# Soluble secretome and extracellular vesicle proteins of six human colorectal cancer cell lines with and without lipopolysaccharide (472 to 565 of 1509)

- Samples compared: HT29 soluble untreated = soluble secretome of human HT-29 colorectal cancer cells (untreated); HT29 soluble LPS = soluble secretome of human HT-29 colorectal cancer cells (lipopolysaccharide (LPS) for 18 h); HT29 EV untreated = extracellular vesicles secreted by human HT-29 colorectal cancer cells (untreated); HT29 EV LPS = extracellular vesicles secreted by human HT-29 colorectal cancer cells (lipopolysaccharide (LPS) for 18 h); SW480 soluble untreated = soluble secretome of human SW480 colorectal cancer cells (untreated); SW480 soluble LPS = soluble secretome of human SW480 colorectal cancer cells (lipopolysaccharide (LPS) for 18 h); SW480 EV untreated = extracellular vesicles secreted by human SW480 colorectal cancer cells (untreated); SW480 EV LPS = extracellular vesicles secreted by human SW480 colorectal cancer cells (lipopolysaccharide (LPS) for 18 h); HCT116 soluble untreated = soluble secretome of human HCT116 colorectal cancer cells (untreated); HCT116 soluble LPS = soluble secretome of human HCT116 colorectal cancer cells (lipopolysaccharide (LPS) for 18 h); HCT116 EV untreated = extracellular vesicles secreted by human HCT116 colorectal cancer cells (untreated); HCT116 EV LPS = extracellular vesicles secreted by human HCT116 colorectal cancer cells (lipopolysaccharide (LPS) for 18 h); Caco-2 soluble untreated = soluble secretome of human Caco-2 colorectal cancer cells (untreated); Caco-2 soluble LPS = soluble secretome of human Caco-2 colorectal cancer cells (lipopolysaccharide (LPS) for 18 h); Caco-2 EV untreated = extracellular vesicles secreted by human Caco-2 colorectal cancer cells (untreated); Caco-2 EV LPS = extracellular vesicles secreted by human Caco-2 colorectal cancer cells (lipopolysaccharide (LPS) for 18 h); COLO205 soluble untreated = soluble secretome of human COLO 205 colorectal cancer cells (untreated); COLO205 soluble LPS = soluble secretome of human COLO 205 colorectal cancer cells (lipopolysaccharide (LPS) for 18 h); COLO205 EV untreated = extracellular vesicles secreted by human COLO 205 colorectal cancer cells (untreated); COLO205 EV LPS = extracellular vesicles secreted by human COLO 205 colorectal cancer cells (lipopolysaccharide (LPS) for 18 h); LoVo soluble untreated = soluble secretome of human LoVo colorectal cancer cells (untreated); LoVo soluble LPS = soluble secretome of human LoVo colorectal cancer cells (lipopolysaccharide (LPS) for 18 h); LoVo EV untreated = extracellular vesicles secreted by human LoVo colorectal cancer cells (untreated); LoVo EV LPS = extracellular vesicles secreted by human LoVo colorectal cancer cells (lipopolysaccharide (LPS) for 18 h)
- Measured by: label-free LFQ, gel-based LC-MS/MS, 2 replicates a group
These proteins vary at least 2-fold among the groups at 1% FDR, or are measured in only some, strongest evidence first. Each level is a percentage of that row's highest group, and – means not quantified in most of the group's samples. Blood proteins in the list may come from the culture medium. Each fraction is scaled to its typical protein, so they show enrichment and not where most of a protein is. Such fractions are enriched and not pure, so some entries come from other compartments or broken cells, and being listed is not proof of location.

gene_name	protein_name	HT29 soluble untreated	HT29 soluble LPS	HT29 EV untreated	HT29 EV LPS	SW480 soluble untreated	SW480 soluble LPS	SW480 EV untreated	SW480 EV LPS	HCT116 soluble untreated	HCT116 soluble LPS	HCT116 EV untreated	HCT116 EV LPS	Caco-2 soluble untreated	Caco-2 soluble LPS	Caco-2 EV untreated	Caco-2 EV LPS	COLO205 soluble untreated	COLO205 soluble LPS	COLO205 EV untreated	COLO205 EV LPS	LoVo soluble untreated	LoVo soluble LPS	LoVo EV untreated	LoVo EV LPS
ERO1A	ERO1-like protein alpha	17	16	10	6	19	21	3	12	38	43	8	5	100	98	–	–	19	27	–	–	30	33	23	20
PCMT1	Protein-L-isoaspartate(D-aspartate) O-methyltransferase	34	44	35	22	85	76	3	20	100	81	24	54	97	94	6	–	69	66	7	12	40	48	–	–
TACSTD2	Tumor-associated calcium signal transducer 2	4	5	12	11	6	5	100	69	–	–	–	–	–	–	2	–	1	–	5	4	–	–	–	–
NHERF1	Na(+)/H(+) exchange regulatory cofactor NHE-RF1	11	12	19	25	7	7	21	21	8	8	14	14	30	30	100	68	19	22	30	41	10	9	15	14
BMP1/TLL2/TLL1	Bone morphogenetic protein 1	3	–	6	–	3	5	12	12	30	32	100	99	–	–	–	–	–	–	6	5	–	–	4	–
FKBP3	Peptidyl-prolyl cis-trans isomerase FKBP3	95	100	19	26	67	78	4	–	56	61	11	–	98	98	–	10	75	75	–	–	98	86	–	–
TKT	Transketolase	100	79	60	26	34	35	17	22	97	93	15	10	69	59	8	11	72	68	21	18	97	91	39	21
HUWE1	E3 ubiquitin-protein ligase HUWE1	7	26	17	13	61	57	100	77	3	2	9	9	4	11	–	2	29	24	40	28	5	11	13	17
TBCA	Tubulin-specific chaperone A	76	51	21	21	61	53	–	–	43	57	6	20	100	83	4	9	58	72	–	4	80	48	8	12
SUMF2	Inactive C-alpha-formylglycine-generating enzyme 2	4	4	–	–	5	6	–	–	23	23	3	–	100	97	–	–	10	8	–	–	12	13	–	–
TFG	Protein TFG	59	40	17	21	10	8	–	–	94	100	16	30	51	54	64	42	33	21	7	–	33	30	14	12
LAMC1	Laminin subunit gamma-1	25	20	5	4	28	29	12	12	27	32	11	9	100	95	39	39	31	39	20	15	24	24	43	40
SORL1	Sortilin-related receptor	73	48	35	13	34	43	5	4	32	31	15	4	39	35	34	28	81	100	54	28	–	–	1	–
ANO6	Anoctamin-6	–	–	6	3	–	–	32	19	–	–	7	7	–	–	100	79	–	–	4	11	–	–	2	2
SEMA7A	Semaphorin-7A	<1	4	–	–	19	23	–	20	100	100	11	–	22	18	–	–	15	19	–	–	5	9	–	–
GLOD4	Glyoxalase domain-containing protein 4	23	26	15	5	77	80	20	8	52	52	16	5	41	29	10	5	55	60	10	10	100	93	7	14
DNAJB11	DnaJ homolog subfamily B member 11	40	48	24	19	96	100	39	58	33	38	20	18	79	82	9	15	23	31	14	12	26	27	4	8
NCSTN	Nicastrin	5	–	30	34	9	4	25	22	4	–	28	29	9	9	100	82	–	–	26	36	–	–	22	30
FABP5/FABP5P3	Fatty acid-binding protein 5	21	14	7	8	31	27	6	7	90	100	25	34	15	11	5	5	36	42	4	6	29	18	7	8
S100A11	Protein S100-A11	68	52	34	28	100	84	10	17	21	22	5	7	58	36	18	8	38	51	4	14	54	71	61	30
DDT/DDTL	D-dopachrome decarboxylase	32	20	6	7	25	16	<1	–	100	94	13	12	40	60	19	–	50	87	–	5	43	16	4	–
DUT	Deoxyuridine 5'-triphosphate nucleotidohydrolase, mitochondrial	35	22	3	<1	99	100	5	12	60	57	–	24	6	8	–	–	55	51	–	–	26	30	2	–
PDIA6	Protein disulfide-isomerase A6	28	24	12	6	23	23	11	8	26	27	6	10	100	100	14	14	44	51	8	3	38	37	17	15
NOP58	Nucleolar protein 58	–	4	26	8	4	5	58	32	3	3	28	40	2	3	15	17	–	–	93	63	–	3	59	100
BAIAP2	BAR/IMD domain-containing adapter protein 2	2	3	83	100	–	–	18	13	3	3	9	10	–	–	21	16	–	–	46	33	2	–	11	8
ISOC1	Isochorismatase domain-containing protein 1	35	40	15	–	29	27	10	–	50	51	11	14	88	71	27	16	40	45	8	–	90	100	5	10
ASL	Argininosuccinate lyase	55	50	50	16	10	12	5	3	26	28	4	6	100	63	24	25	45	60	16	23	8	12	2	–
OCLN	Occludin	–	–	6	6	1	–	11	13	–	–	6	8	11	12	100	74	–	–	6	9	–	–	12	12
NECTIN1	Nectin-1	26	18	2	–	100	100	6	56	8	8	–	–	15	4	–	–	40	32	–	–	3	–	–	–
CTSL	Procathepsin L	8	3	–	–	21	18	–	–	8	9	–	–	33	31	–	–	10	19	–	–	96	100	11	8
IGSF1	Immunoglobulin superfamily member 1	–	1	–	–	–	–	–	–	–	–	–	–	–	–	–	–	86	100	11	10	–	–	–	–
JUP	Junction plakoglobin	15	18	50	94	11	9	26	53	9	12	24	29	17	13	100	90	15	15	81	88	15	18	42	41
TSPAN8	Tetraspanin-8	9	5	13	26	–	–	–	–	–	–	–	–	1	2	35	40	3	3	22	18	4	–	100	89
PSMA3	Proteasome subunit alpha type-3	55	44	25	11	94	74	7	36	77	66	13	20	54	48	5	3	100	47	5	7	26	48	9	10
FUBP1	Far upstream element-binding protein 1	41	45	44	22	31	30	25	29	32	28	7	5	24	22	–	–	59	53	21	28	100	98	67	39
GSTP1	Glutathione S-transferase P	81	75	31	29	66	71	2	13	41	43	8	24	100	70	24	21	55	56	18	15	72	46	9	9
PGP	Glycerol-3-phosphate phosphatase	57	45	13	14	24	25	17	–	64	61	21	–	80	62	40	31	33	26	–	5	100	97	–	8
GSS	Glutathione synthetase	57	48	28	17	99	98	26	28	49	66	–	7	100	71	16	16	40	48	7	3	55	43	7	3
HSPA1A	Heat shock 70 kDa protein 1A/1B	47	38	44	37	14	15	11	12	32	28	15	13	22	21	40	33	62	59	85	100	27	26	18	16
CD82	CD82 antigen	4	2	67	100	–	–	10	12	–	–	–	–	–	–	–	–	5	4	74	76	–	–	–	–
MVB12A	Multivesicular body subunit 12A	5	3	21	15	–	–	6	9	2	3	17	20	–	–	20	12	4	5	59	100	3	7	14	22
GNA13	Guanine nucleotide-binding protein subunit alpha-13	–	–	36	41	–	–	100	63	–	–	45	57	–	–	67	48	–	–	71	52	–	–	3	4
CD276	CD276 antigen	9	11	33	53	7	6	36	16	–	–	29	33	–	–	56	38	10	7	81	100	–	–	36	44
KLK11	Kallikrein-11	69	77	4	2	–	–	–	–	–	–	–	–	–	–	–	–	65	100	–	–	2	–	–	–
PLAUR	Urokinase plasminogen activator surface receptor	41	29	46	69	30	29	90	100	28	32	88	88	10	19	–	–	14	21	52	55	3	9	–	–
ERVMER34-1	Endogenous retroviral envelope protein HEMO	4	<1	–	–	100	87	8	15	5	5	–	–	9	9	–	–	6	8	–	–	–	7	–	–
TNFRSF21	Tumor necrosis factor receptor superfamily member 21	12	11	5	–	–	–	–	–	2	2	–	–	–	3	–	–	62	100	6	5	3	2	–	7
GUSB	Beta-glucuronidase	67	54	15	–	35	24	–	9	4	4	–	–	98	100	–	–	56	51	–	–	70	70	32	–
PFAS	Phosphoribosylformylglycinamidine synthase	29	25	12	18	51	43	31	25	68	52	24	23	16	15	6	7	37	28	33	19	90	80	100	84
RPL7A	Large ribosomal subunit protein eL8	5	3	100	40	1	2	80	32	5	5	62	75	11	18	11	23	3	3	38	15	<1	6	93	52
LTA4H	Leukotriene A-4 hydrolase	25	35	15	10	59	69	31	40	100	90	18	13	40	32	11	7	43	34	14	11	90	87	46	31
CRABP2	Cellular retinoic acid-binding protein 2	65	53	34	30	81	79	15	18	25	29	3	14	2	–	–	–	–	–	–	–	100	72	37	23
SLC44A1	Choline transporter-like protein 1	–	–	51	100	–	–	86	55	1	–	38	46	–	3	100	82	–	–	71	84	–	–	50	59
PDIA4	Protein disulfide-isomerase A4	14	40	34	9	16	16	3	4	80	90	20	14	84	100	7	10	43	37	3	3	20	26	5	2
SERINC1	Serine incorporator 1	–	–	6	10	–	–	6	5	–	–	–	4	–	–	45	35	–	–	53	100	–	–	6	5
MAPRE1	Microtubule-associated protein RP/EB family member 1	65	58	24	26	41	44	12	13	45	49	16	21	63	100	36	13	28	38	3	2	58	47	12	9
PPFIBP1	Liprin-beta-1	–	–	39	1	3	4	100	61	3	2	21	25	–	–	–	–	–	–	–	–	2	2	–	2
MAP4	Microtubule-associated protein 4	41	49	8	3	39	27	27	–	100	93	45	32	63	61	33	14	54	51	18	–	71	81	50	47
COL6A1	Collagen alpha-1(VI) chain	5	–	2	–	91	100	12	22	55	54	9	7	64	53	3	1	–	–	–	–	29	32	11	3
NAGA	Alpha-N-acetylgalactosaminidase	27	25	11	–	15	17	–	–	5	8	–	–	98	100	–	–	8	16	–	–	33	39	11	–
ITGA1	Integrin alpha-1	1	2	35	100	–	–	8	4	–	–	–	–	–	–	18	9	–	–	43	65	–	–	–	–
ALDH1A3/ALDH1A2	Retinaldehyde dehydrogenase 3	–	–	38	–	48	63	100	88	42	39	89	90	–	–	–	–	–	–	–	–	–	–	6	7
PRCP	Lysosomal Pro-X carboxypeptidase	–	–	–	–	46	57	–	17	40	44	–	–	100	76	–	–	2	–	–	–	13	14	–	–
RCC1	Regulator of chromosome condensation	46	49	29	43	48	45	37	42	38	43	47	56	22	19	5	8	56	62	67	98	56	56	100	91
HSD17B4	Peroxisomal multifunctional enzyme type 2	17	16	8	9	5	5	16	2	6	7	13	20	4	5	100	82	22	15	10	10	38	37	33	32
NAA50	N-alpha-acetyltransferase 50	49	43	12	26	71	61	3	6	85	92	36	63	18	22	–	–	60	59	9	–	100	87	26	8
RPL30	Large ribosomal subunit protein eL30	47	38	48	19	41	45	<1	7	78	100	40	50	25	49	7	12	49	52	44	10	41	20	9	7
RBBP4	Histone-binding protein RBBP4	44	33	11	10	47	41	19	25	74	71	13	12	32	35	17	5	39	57	13	8	98	100	30	14
CHST11	Carbohydrate sulfotransferase 11	–	–	18	–	100	99	29	35	2	–	–	–	–	–	–	–	–	–	–	–	–	–	–	–
ST3GAL1	CMP-N-acetylneuraminate-beta-galactosamide-alpha-2,3-sialyltransferase 1	34	43	18	40	2	–	–	–	–	–	–	–	–	–	–	–	52	100	60	49	2	–	–	–
TJP3	Tight junction protein ZO-3	2	–	7	9	–	–	–	–	–	–	–	–	6	14	100	65	–	–	9	8	–	–	–	–
RAD50	DNA repair protein RAD50	13	19	19	31	6	4	19	10	–	–	–	–	48	48	68	100	13	15	61	45	–	–	68	11
RPL7	Large ribosomal subunit protein uL30	8	6	100	57	4	4	80	28	6	5	64	47	2	2	6	11	3	1	41	73	4	7	71	56
CA9	Carbonic anhydrase 9	36	28	17	2	7	7	–	–	–	–	–	–	–	–	16	–	67	100	10	7	3	3	–	–
TATDN1	Deoxyribonuclease TATDN1	36	46	–	4	6	–	–	–	–	2	–	–	4	–	–	–	100	89	9	11	12	9	–	–
PLP2	Proteolipid protein 2	2	–	100	84	7	9	–	–	–	2	65	26	–	–	–	–	–	–	–	–	–	–	35	29
HSPB1	Heat shock protein beta-1	23	22	41	26	56	42	6	41	96	71	100	91	–	–	<1	–	23	16	6	<1	24	18	8	18
PAFAH1B1	Platelet-activating factor acetylhydrolase IB subunit beta	62	57	20	18	91	81	53	69	77	75	10	15	52	45	31	14	72	64	41	77	100	86	19	3
PTBP1	Polypyrimidine tract-binding protein 1	56	46	24	17	51	47	23	20	65	54	13	25	100	87	8	7	42	44	12	18	60	45	33	29
MAT2B	Methionine adenosyltransferase 2 subunit beta	66	60	21	–	50	48	19	15	51	41	7	11	21	21	5	–	65	58	10	–	90	100	21	24
PSMA5	Proteasome subunit alpha type-5	68	59	27	23	100	98	6	34	80	66	13	35	32	64	–	3	92	92	13	10	28	22	–	6
PUF60	Poly(U)-binding-splicing factor PUF60	87	81	9	9	48	49	5	–	79	100	6	13	73	56	–	–	58	50	6	–	71	89	10	–
GSR	Glutathione reductase, mitochondrial	39	37	11	7	33	35	6	4	100	92	9	7	70	77	11	7	57	73	8	9	45	62	17	13
FH	Fumarate hydratase, mitochondrial	46	24	14	12	54	52	21	16	29	25	–	9	51	39	18	–	25	27	13	5	86	100	30	8
CMBL	Carboxymethylenebutenolidase homolog	32	36	9	18	–	–	–	–	33	39	10	13	8	3	–	–	100	63	7	11	33	44	13	12
BPNT1	3'(2'),5'-bisphosphate nucleotidase 1	100	70	29	44	25	31	10	–	60	61	23	20	97	89	14	9	69	60	21	13	82	100	12	–
STK24	Serine/threonine-protein kinase 24	24	21	52	63	24	22	100	85	14	16	17	22	8	16	94	70	22	34	68	48	6	–	24	10
ATP11A	Phospholipid-transporting ATPase IH	–	–	–	4	–	–	3	2	–	–	4	7	–	–	100	59	–	–	6	7	–	–	–	–
MACF1	Microtubule-actin cross-linking factor 1, isoforms 1/2/3/4/5	6	14	24	9	67	62	100	55	22	28	27	16	6	5	–	–	4	6	17	31	3	3	–	–
TOR1B	Torsin-1B	42	31	36	19	96	100	36	32	15	10	5	8	82	67	–	14	64	43	28	23	30	39	15	20
DNAJC7	DnaJ homolog subfamily C member 7	–	12	22	14	14	13	34	43	3	4	22	14	–	–	42	23	7	4	89	100	5	–	11	9
XPO7	Exportin-7	10	12	38	39	64	48	100	77	10	9	41	38	20	15	60	64	15	10	76	73	7	10	40	46
SH3GL1/SH3GL2	Endophilin-A2	–	–	5	–	–	–	7	7	4	3	23	14	9	–	100	53	–	–	23	27	–	–	9	8
GAA	Lysosomal alpha-glucosidase	8	3	–	3	56	46	10	7	100	95	16	22	45	64	–	8	17	17	–	–	9	8	16	8